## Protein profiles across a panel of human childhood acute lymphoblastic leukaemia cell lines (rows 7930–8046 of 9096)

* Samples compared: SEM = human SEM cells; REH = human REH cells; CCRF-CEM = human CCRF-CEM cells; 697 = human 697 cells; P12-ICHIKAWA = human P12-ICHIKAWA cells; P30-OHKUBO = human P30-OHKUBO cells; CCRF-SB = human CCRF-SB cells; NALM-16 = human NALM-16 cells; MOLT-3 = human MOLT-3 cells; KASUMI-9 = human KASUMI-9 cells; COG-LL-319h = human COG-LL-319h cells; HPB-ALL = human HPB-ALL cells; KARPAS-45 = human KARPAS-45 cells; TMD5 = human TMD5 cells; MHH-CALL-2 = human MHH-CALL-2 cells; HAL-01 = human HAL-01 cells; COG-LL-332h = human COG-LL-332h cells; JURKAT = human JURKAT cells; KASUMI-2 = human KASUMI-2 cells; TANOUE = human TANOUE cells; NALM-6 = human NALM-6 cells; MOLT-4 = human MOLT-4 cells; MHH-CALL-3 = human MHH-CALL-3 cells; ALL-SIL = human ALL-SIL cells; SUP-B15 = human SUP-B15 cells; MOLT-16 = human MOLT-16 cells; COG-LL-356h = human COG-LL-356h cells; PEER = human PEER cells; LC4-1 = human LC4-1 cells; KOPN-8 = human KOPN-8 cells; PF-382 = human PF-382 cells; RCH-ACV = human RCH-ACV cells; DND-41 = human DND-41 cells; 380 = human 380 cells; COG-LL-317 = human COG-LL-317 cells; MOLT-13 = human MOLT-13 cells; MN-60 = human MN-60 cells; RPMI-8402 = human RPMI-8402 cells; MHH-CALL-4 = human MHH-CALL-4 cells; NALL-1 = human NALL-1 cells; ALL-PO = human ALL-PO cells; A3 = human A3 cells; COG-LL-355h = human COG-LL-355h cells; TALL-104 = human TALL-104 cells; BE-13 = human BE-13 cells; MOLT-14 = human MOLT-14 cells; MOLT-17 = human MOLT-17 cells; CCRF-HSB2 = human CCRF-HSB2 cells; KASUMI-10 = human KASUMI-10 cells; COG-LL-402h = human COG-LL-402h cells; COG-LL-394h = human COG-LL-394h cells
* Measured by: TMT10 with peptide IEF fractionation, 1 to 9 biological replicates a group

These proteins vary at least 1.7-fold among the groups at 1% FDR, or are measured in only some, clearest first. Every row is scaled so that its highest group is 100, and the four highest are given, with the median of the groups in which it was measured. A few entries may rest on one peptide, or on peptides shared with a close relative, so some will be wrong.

* CUL5 Cullin-5 [Q93034]	ALL-PO (100), COG-LL-394h (84), TMD5 (77), MOLT-14 (77), median of 51 (66)
* NFE2L1 nuclear factor, erythroid 2 like 1 [ENSP00000355190.3]	JURKAT (100), DND-41 (71), TANOUE (70), A3 (69), median of 51 (45)
* METTL21A Protein N-lysine methyltransferase METTL21A [Q8WXB1]	380 (100), TANOUE (100), HPB-ALL (88), A3 (84), median of 51 (68)
* PITPNC1 phosphatidylinositol transfer protein cytoplasmic 1 [ENSP00000299954.10]	COG-LL-402h (100), KASUMI-2 (96), LC4-1 (81), COG-LL-319h (81), median of 51 (50)
* RTL6 Retrotransposon Gag-like protein 6 [Q6ICC9]	MOLT-17 (100), MOLT-14 (87), JURKAT (83), MOLT-16 (50), median of 28 (34)
* MRPL30 Large ribosomal subunit protein uL30m [Q8TCC3]	MN-60 (100), NALM-16 (93), KASUMI-10 (88), COG-LL-356h (82), median of 51 (64)
* JPT1 Jupiter microtubule associated homolog 1 [Q9UK76]	RPMI-8402 (100), MOLT-3 (96), MOLT-13 (93), CCRF-HSB2 (90), median of 51 (71)
* PLPBP Pyridoxal phosphate homeostasis protein [O94903]	ALL-SIL (100), TMD5 (82), NALL-1 (80), P12-ICHIKAWA (80), median of 51 (66)
* ZNF839 Zinc finger protein 839 [A8K0R7]	NALM-16 (100), A3 (94), JURKAT (94), CCRF-CEM (89), median of 51 (67)
* CHMP4A Charged multivesicular body protein 4a [Q9BY43]	TALL-104 (100), NALM-16 (98), CCRF-SB (94), COG-LL-356h (92), median of 51 (69)
* FAM193B Protein FAM193B [Q96PV7]	RCH-ACV (100), 697 (93), RPMI-8402 (93), JURKAT (81), median of 51 (58)
* SRI sorcin [ENSP00000418512.1]	KARPAS-45 (100), LC4-1 (89), DND-41 (88), RPMI-8402 (88), median of 51 (73)
* BIRC7 Baculoviral IAP repeat-containing protein 7 [Q96CA5]	COG-LL-355h (100), REH (46), KARPAS-45 (21), KASUMI-9 (21), median of 8 (21)
* CCDC120 Coiled-coil domain-containing protein 120 [Q96HB5]	KARPAS-45 (100), A3 (83), NALM-16 (75), P12-ICHIKAWA (70), median of 38 (36)
* PAQR3 progestin and adipoQ receptor family member 3 [ENSP00000420848.1]	COG-LL-317 (100), RPMI-8402 (83), MOLT-3 (75), MOLT-4 (74), median of 40 (44)
* TRMT12 tRNA wybutosine-synthesizing protein 2 homolog [Q53H54]	MOLT-14 (100), NALM-16 (94), 380 (85), JURKAT (80), median of 51 (51)
* MEN1 Menin [O00255]	RPMI-8402 (100), KARPAS-45 (92), MOLT-13 (89), ALL-PO (88), median of 51 (72)
* RRM1 Ribonucleoside-diphosphate reductase large subunit [P23921]	KARPAS-45 (100), MOLT-4 (97), KOPN-8 (96), MOLT-17 (96), median of 51 (77)
* MED4 Mediator of RNA polymerase II transcription subunit 4 [Q9NPJ6]	RPMI-8402 (100), P12-ICHIKAWA (99), MOLT-3 (97), ALL-SIL (93), median of 51 (79)
* PISD Phosphatidylserine decarboxylase proenzyme, mitochondrial [Q9UG56]	A3 (100), COG-LL-356h (100), COG-LL-394h (99), NALM-6 (97), median of 51 (75)
* CTBP1 C-terminal-binding protein 1 [Q13363]	NALL-1 (100), MHH-CALL-4 (95), COG-LL-394h (90), KASUMI-10 (88), median of 51 (73)
* LAGE3 EKC/KEOPS complex subunit LAGE3 [Q14657]	PEER (100), JURKAT (92), HPB-ALL (90), P12-ICHIKAWA (89), median of 51 (72)
* NOP53 Ribosome biogenesis protein NOP53 [Q9NZM5]	JURKAT (100), KASUMI-9 (97), NALM-6 (94), REH (84), median of 51 (63)
* NCBP2AS2 Protein NCBP2AS2 [Q69YL0]	RPMI-8402 (100), MOLT-3 (97), KASUMI-9 (92), LC4-1 (87), median of 51 (63)
* HTD2 Hydroxyacyl-thioester dehydratase type 2, mitochondrial [P86397]	COG-LL-355h (100), MN-60 (98), TMD5 (90), KASUMI-9 (86), median of 51 (65)
* DTNB dystrobrevin beta [ENSP00000288642.9]	697 (100), SEM (98), RPMI-8402 (91), NALM-16 (87), median of 51 (71)
* NOPCHAP1 NOP protein chaperone 1 [Q8N5I9]	A3 (100), TANOUE (93), JURKAT (87), MOLT-4 (87), median of 51 (60)
* SLAIN2 SLAIN motif-containing protein 2 [Q9P270]	TALL-104 (100), HPB-ALL (97), PEER (89), CCRF-HSB2 (88), median of 51 (73)
* ATG4B Cysteine protease ATG4B [Q9Y4P1]	HPB-ALL (100), REH (93), TANOUE (91), DND-41 (90), median of 51 (72)
* MNT Max-binding protein MNT [Q99583]	COG-LL-319h (100), SEM (98), MHH-CALL-2 (98), KASUMI-9 (95), median of 51 (78)
* ZNF268 Zinc finger protein 268 [Q14587]	RPMI-8402 (100), COG-LL-319h (97), COG-LL-332h (85), 380 (76), median of 41 (58)
* NUFIP1 FMR1-interacting protein NUFIP1 [Q9UHK0]	TANOUE (100), MOLT-4 (65), A3 (63), HPB-ALL (62), median of 51 (46)
* PDCL3 Phosducin-like protein 3 [Q9H2J4]	JURKAT (100), BE-13 (94), A3 (92), DND-41 (92), median of 51 (65)
* TMCO6 Transmembrane and coiled-coil domain-containing protein 6 [Q96DC7]	PEER (100), BE-13 (100), A3 (92), RPMI-8402 (91), median of 51 (64)
* LSM14B LSM family member 14B [ENSP00000355209.3]	697 (100), RPMI-8402 (69), HAL-01 (65), SUP-B15 (64), median of 44 (43)
* SLC2A1 Solute carrier family 2, facilitated glucose transporter member 1 [P11166]	TANOUE (100), PEER (98), BE-13 (95), COG-LL-356h (95), median of 51 (55)
* SLC39A1 solute carrier family 39 member 1 [ENSP00000407717.1]	COG-LL-317 (100), 697 (94), NALM-16 (89), COG-LL-402h (86), median of 51 (55)
* MRPS15 Small ribosomal subunit protein uS15m [P82914]	697 (100), CCRF-SB (97), KASUMI-10 (89), TANOUE (89), median of 51 (74)
* BANF1 Barrier-to-autointegration factor [O75531]	COG-LL-394h (100), KARPAS-45 (91), JURKAT (88), MOLT-13 (88), median of 51 (68)
* RUSC1 AP-4 complex accessory subunit RUSC1 [Q9BVN2]	NALM-16 (100), ALL-SIL (89), HPB-ALL (88), CCRF-SB (83), median of 51 (62)
* GPANK1 G patch domain and ankyrin repeat-containing protein 1 [O95872]	HPB-ALL (100), MOLT-3 (92), 380 (90), COG-LL-317 (87), median of 51 (71)
* HAUS8 HAUS augmin-like complex subunit 8 [Q9BT25]	BE-13 (100), PEER (98), MOLT-17 (93), COG-LL-317 (90), median of 51 (72)
* HINFP Histone H4 transcription factor [Q9BQA5]	ALL-PO (100), RPMI-8402 (99), HPB-ALL (93), A3 (92), median of 51 (73)
* MAP2K5 Dual specificity mitogen-activated protein kinase kinase 5 [Q13163]	COG-LL-319h (100), MOLT-17 (99), KARPAS-45 (98), ALL-PO (98), median of 51 (80)
* INAVA innate immunity activator [ENSP00000397255.2]	KOPN-8 (100), COG-LL-356h (75), LC4-1 (36), MHH-CALL-2 (33), median of 8 (24)
* UQCRB Cytochrome b-c1 complex subunit 7 [P14927]	697 (100), MN-60 (100), KASUMI-10 (95), RCH-ACV (90), median of 51 (70)
* VPS4A Vacuolar protein sorting-associated protein 4A [Q9UN37]	DND-41 (100), COG-LL-394h (97), MOLT-13 (95), JURKAT (89), median of 51 (78)
* CEP350 Centrosome-associated protein 350 [Q5VT06]	COG-LL-319h (100), MHH-CALL-3 (97), HPB-ALL (90), MOLT-17 (90), median of 51 (72)
* BUD13 BUD13 homolog [Q9BRD0]	RPMI-8402 (100), HPB-ALL (100), MOLT-3 (100), P12-ICHIKAWA (99), median of 51 (79)
* PXDN peroxidasin [ENSP00000398363.1]	HAL-01 (100), COG-LL-355h (64), NALL-1 (57), 697 (53), median of 22 (36)
* TXNRD1 thioredoxin reductase 1 [ENSP00000412045.4]	COG-LL-355h (100), COG-LL-402h (96), COG-LL-319h (96), COG-LL-317 (95), median of 51 (66)
* TMED10 Transmembrane emp24 domain-containing protein 10 [P49755]	TALL-104 (100), TANOUE (96), KASUMI-10 (93), COG-LL-355h (86), median of 51 (69)
* PPTC7 Protein phosphatase PTC7 homolog [Q8NI37]	KASUMI-10 (100), CCRF-HSB2 (85), COG-LL-355h (84), MN-60 (81), median of 51 (58)
* CMTM7 CKLF-like MARVEL transmembrane domain-containing protein 7 [Q96FZ5]	COG-LL-394h (100), COG-LL-355h (91), KASUMI-2 (90), 380 (90), median of 46 (50)
* FAF2 FAS-associated factor 2 [Q96CS3]	COG-LL-394h (100), SUP-B15 (100), MHH-CALL-2 (98), MHH-CALL-4 (98), median of 51 (82)
* TMEM184C Transmembrane protein 184C [Q9NVA4]	TALL-104 (100), TMD5 (89), COG-LL-355h (88), MOLT-4 (85), median of 51 (64)
* MTARC2 Mitochondrial amidoxime reducing component 2 [Q969Z3]	NALM-16 (100), COG-LL-356h (96), COG-LL-332h (89), MOLT-16 (88), median of 38 (37)
* ZNF550 zinc finger protein 550 [ENSP00000446224.2]	MOLT-4 (100), 380 (87), COG-LL-394h (84), COG-LL-332h (81), median of 51 (58)
* PARS2 Probable proline--tRNA ligase, mitochondrial [Q7L3T8]	COG-LL-355h (100), MOLT-13 (99), ALL-PO (97), MN-60 (97), median of 51 (67)
* RPL14 Large ribosomal subunit protein eL14 [P50914]	MN-60 (100), 697 (93), COG-LL-356h (87), CCRF-SB (83), median of 51 (69)
* IFNAR2 Interferon alpha/beta receptor 2 [P48551]	KASUMI-10 (100), ALL-PO (69), TALL-104 (69), CCRF-HSB2 (67), median of 51 (42)
* GNL2 Nucleolar GTP-binding protein 2 [Q13823]	JURKAT (100), KASUMI-9 (95), P12-ICHIKAWA (92), SUP-B15 (92), median of 51 (65)
* SMG5 Nonsense-mediated mRNA decay factor SMG5 [Q9UPR3]	TANOUE (100), ALL-PO (94), MN-60 (94), HPB-ALL (87), median of 51 (74)
* JUND Transcription factor JunD [P17535]	RPMI-8402 (100), P12-ICHIKAWA (82), NALL-1 (74), CCRF-HSB2 (72), median of 51 (49)
* ATG10 autophagy related 10 [ENSP00000425225.1]	PF-382 (100), DND-41 (92), COG-LL-332h (87), COG-LL-319h (86), median of 51 (50)
* USP24 Ubiquitin carboxyl-terminal hydrolase 24 [Q9UPU5]	COG-LL-355h (100), NALL-1 (83), P12-ICHIKAWA (83), MHH-CALL-4 (81), median of 51 (66)
* TOMM70 Mitochondrial import receptor subunit TOM70 [O94826]	COG-LL-394h (100), KASUMI-10 (94), COG-LL-402h (93), ALL-SIL (92), median of 51 (78)
* BCDIN3D RNA 5'-monophosphate methyltransferase [Q7Z5W3]	HPB-ALL (100), A3 (79), JURKAT (78), MOLT-3 (73), median of 51 (57)
* TPGS1 Tubulin polyglutamylase complex subunit 1 [Q6ZTW0]	A3 (100), MOLT-3 (89), JURKAT (86), MOLT-17 (81), median of 51 (52)
* PTRH1 Peptidyl-tRNA hydrolase [Q86Y79]	COG-LL-356h (100), NALM-16 (98), COG-LL-317 (98), A3 (94), median of 51 (71)
* SNURF SNRPN upstream reading frame protein [Q9Y675]	MOLT-4 (100), JURKAT (96), COG-LL-332h (84), KASUMI-9 (84), median of 51 (59)
* SCO2 Protein SCO2 homolog, mitochondrial [O43819]	ALL-PO (100), MN-60 (99), COG-LL-356h (96), CCRF-SB (84), median of 51 (66)
* EIF3A Eukaryotic translation initiation factor 3 subunit A [Q14152]	MN-60 (100), TANOUE (84), HPB-ALL (80), KARPAS-45 (80), median of 51 (67)
* ZNF543 Zinc finger protein 543 [Q08ER8]	P12-ICHIKAWA (100), PF-382 (89), MOLT-3 (86), 380 (84), median of 51 (55)
* SELENOT Thioredoxin reductase-like selenoprotein T [P62341]	KASUMI-10 (100), TALL-104 (76), MHH-CALL-3 (74), CCRF-SB (70), median of 51 (53)
* F2RL3 Proteinase-activated receptor 4 [Q96RI0]	MHH-CALL-4 (100), BE-13 (60), SUP-B15 (59), MHH-CALL-2 (54), median of 43 (32)
* DCTN6 Dynactin subunit 6 [O00399]	JURKAT (100), TALL-104 (100), MOLT-14 (97), ALL-SIL (97), median of 51 (77)
* SH3BP5 SH3 domain-binding protein 5 [O60239]	MOLT-17 (100), TALL-104 (97), CCRF-HSB2 (89), CCRF-SB (85), median of 51 (50)
* SENP2 Sentrin-specific protease 2 [Q9HC62]	MOLT-13 (100), MN-60 (100), RPMI-8402 (98), MOLT-16 (92), median of 51 (77)
* VMP1 Vacuole membrane protein 1 [Q96GC9]	PEER (100), BE-13 (92), TANOUE (86), ALL-SIL (83), median of 51 (66)
* PCNX4 pecanex 4 [ENSP00000450441.1]	PEER (100), BE-13 (91), CCRF-SB (89), MOLT-14 (85), median of 29 (50)
* USP34 Ubiquitin carboxyl-terminal hydrolase 34 [Q70CQ2]	HAL-01 (100), COG-LL-402h (98), RCH-ACV (93), 697 (84), median of 51 (67)
* IGSF11 immunoglobulin superfamily member 11 [ENSP00000417413.1]	HAL-01 (100), KARPAS-45 (27), KASUMI-9 (21), TMD5 (20), median of 8 (20)
* DPY30 Protein dpy-30 homolog [Q9C005]	RPMI-8402 (100), COG-LL-394h (97), P12-ICHIKAWA (96), BE-13 (95), median of 51 (75)
* TMEM126B Complex I assembly factor TMEM126B, mitochondrial [Q8IUX1]	MN-60 (100), KASUMI-10 (83), HAL-01 (81), KASUMI-2 (77), median of 51 (63)
* C1D Nuclear nucleic acid-binding protein C1D [Q13901]	380 (100), KARPAS-45 (94), MOLT-4 (90), MOLT-3 (90), median of 51 (73)
* STAMBP STAM-binding protein [O95630]	TALL-104 (100), KARPAS-45 (90), DND-41 (89), COG-LL-356h (89), median of 51 (75)
* CISD2 CDGSH iron-sulfur domain-containing protein 2 [Q8N5K1]	PEER (100), TANOUE (98), HPB-ALL (93), TALL-104 (90), median of 51 (67)
* ABRACL Costars family protein ABRACL [Q9P1F3]	CCRF-HSB2 (100), COG-LL-317 (97), COG-LL-355h (95), KASUMI-9 (90), median of 51 (64)
* HAUS1 HAUS augmin-like complex subunit 1 [Q96CS2]	NALM-16 (100), JURKAT (96), MOLT-3 (94), A3 (90), median of 51 (76)
* RBM3 RNA-binding protein 3 [P98179]	SEM (100), NALM-16 (100), COG-LL-319h (93), PF-382 (91), median of 51 (70)
* LIN37 Protein lin-37 homolog [Q96GY3]	NALL-1 (100), COG-LL-319h (93), MHH-CALL-3 (92), KARPAS-45 (92), median of 51 (76)
* RPS15 ribosomal protein S15 [ENSP00000466010.1]	MN-60 (100), COG-LL-356h (81), CCRF-SB (80), 697 (80), median of 51 (64)
* SLC25A33 Solute carrier family 25 member 33 [Q9BSK2]	LC4-1 (100), TANOUE (95), KASUMI-9 (93), ALL-PO (85), median of 51 (57)
* FBXL15 F-box/LRR-repeat protein 15 [Q9H469]	CCRF-SB (100), A3 (93), PEER (92), TANOUE (88), median of 51 (62)
* AKIRIN2 Akirin-2 [Q53H80]	DND-41 (100), HPB-ALL (98), TANOUE (97), A3 (86), median of 51 (65)
* FAM120B Constitutive coactivator of peroxisome proliferator-activated receptor gamma [Q96EK7]	TALL-104 (100), CCRF-SB (98), CCRF-HSB2 (94), COG-LL-356h (94), median of 51 (69)
* ZNF350 Zinc finger protein 350 [Q9GZX5]	RPMI-8402 (100), MHH-CALL-4 (72), COG-LL-319h (67), MHH-CALL-3 (65), median of 51 (47)
* GTF2H5 General transcription factor IIH subunit 5 [Q6ZYL4]	COG-LL-394h (100), A3 (95), COG-LL-355h (88), ALL-PO (86), median of 51 (70)
* ATAD2B ATPase family AAA domain-containing protein 2B [Q9ULI0]	KASUMI-9 (100), COG-LL-402h (99), KASUMI-10 (98), KARPAS-45 (91), median of 51 (78)
* CKLF Chemokine-like factor [Q9UBR5]	BE-13 (100), CCRF-HSB2 (75), PEER (73), KASUMI-10 (47), median of 13 (39)
* PMF1 Polyamine-modulated factor 1 [Q6P1K2]	TMD5 (100), COG-LL-319h (99), MHH-CALL-3 (98), COG-LL-317 (97), median of 51 (83)
* FKBP2 Peptidyl-prolyl cis-trans isomerase FKBP2 [P26885]	TALL-104 (100), BE-13 (97), COG-LL-394h (85), TANOUE (84), median of 51 (60)
* EIF2B5 Translation initiation factor eIF2B subunit epsilon [Q13144]	MN-60 (100), 697 (88), MOLT-4 (83), NALM-16 (81), median of 51 (71)
* ERG28 Ergosterol biosynthetic protein 28 homolog [Q9UKR5]	COG-LL-356h (100), CCRF-SB (93), TALL-104 (88), TANOUE (81), median of 51 (45)
* KIF22 Kinesin-like protein KIF22 [Q14807]	380 (100), MOLT-17 (100), KARPAS-45 (97), COG-LL-317 (95), median of 51 (77)
* NIPA1 Magnesium transporter NIPA1 [Q7RTP0]	TALL-104 (100), LC4-1 (87), KASUMI-9 (82), KASUMI-10 (79), median of 51 (59)
* POLR3H DNA-directed RNA polymerase III subunit RPC8 [Q9Y535]	ALL-PO (100), TANOUE (98), JURKAT (94), NALM-16 (91), median of 51 (72)
* UBE2I SUMO-conjugating enzyme UBC9 [P63279]	COG-LL-355h (100), KASUMI-9 (98), NALL-1 (96), 380 (93), median of 51 (80)
* RIMOC1 RAB7A-interacting MON1-CCZ1 complex subunit 1 [A6NDU8]	KASUMI-9 (100), P30-OHKUBO (80), SUP-B15 (74), LC4-1 (72), median of 51 (57)
* DCTN5 Dynactin subunit 5 [Q9BTE1]	TALL-104 (100), JURKAT (99), PF-382 (95), HPB-ALL (89), median of 51 (73)
* RPL27 Large ribosomal subunit protein eL27 [P61353]	MN-60 (100), COG-LL-356h (89), CCRF-SB (88), MOLT-16 (88), median of 51 (69)
* FIBP Acidic fibroblast growth factor intracellular-binding protein [O43427]	MHH-CALL-4 (100), COG-LL-394h (98), COG-LL-355h (96), LC4-1 (95), median of 51 (76)
* OGFOD1 Prolyl 3-hydroxylase OGFOD1 [Q8N543]	TANOUE (100), A3 (90), REH (87), NALM-6 (84), median of 51 (71)
* TBPL1 TATA box-binding protein-like 1 [P62380]	COG-LL-402h (100), MN-60 (96), MOLT-17 (95), PF-382 (95), median of 51 (76)
* CHCHD1 Small ribosomal subunit protein mS37 [Q96BP2]	KASUMI-10 (100), A3 (93), MOLT-14 (92), CCRF-SB (89), median of 51 (65)
* UXT Protein UXT [Q9UBK9]	ALL-PO (100), NALL-1 (90), A3 (85), LC4-1 (83), median of 51 (66)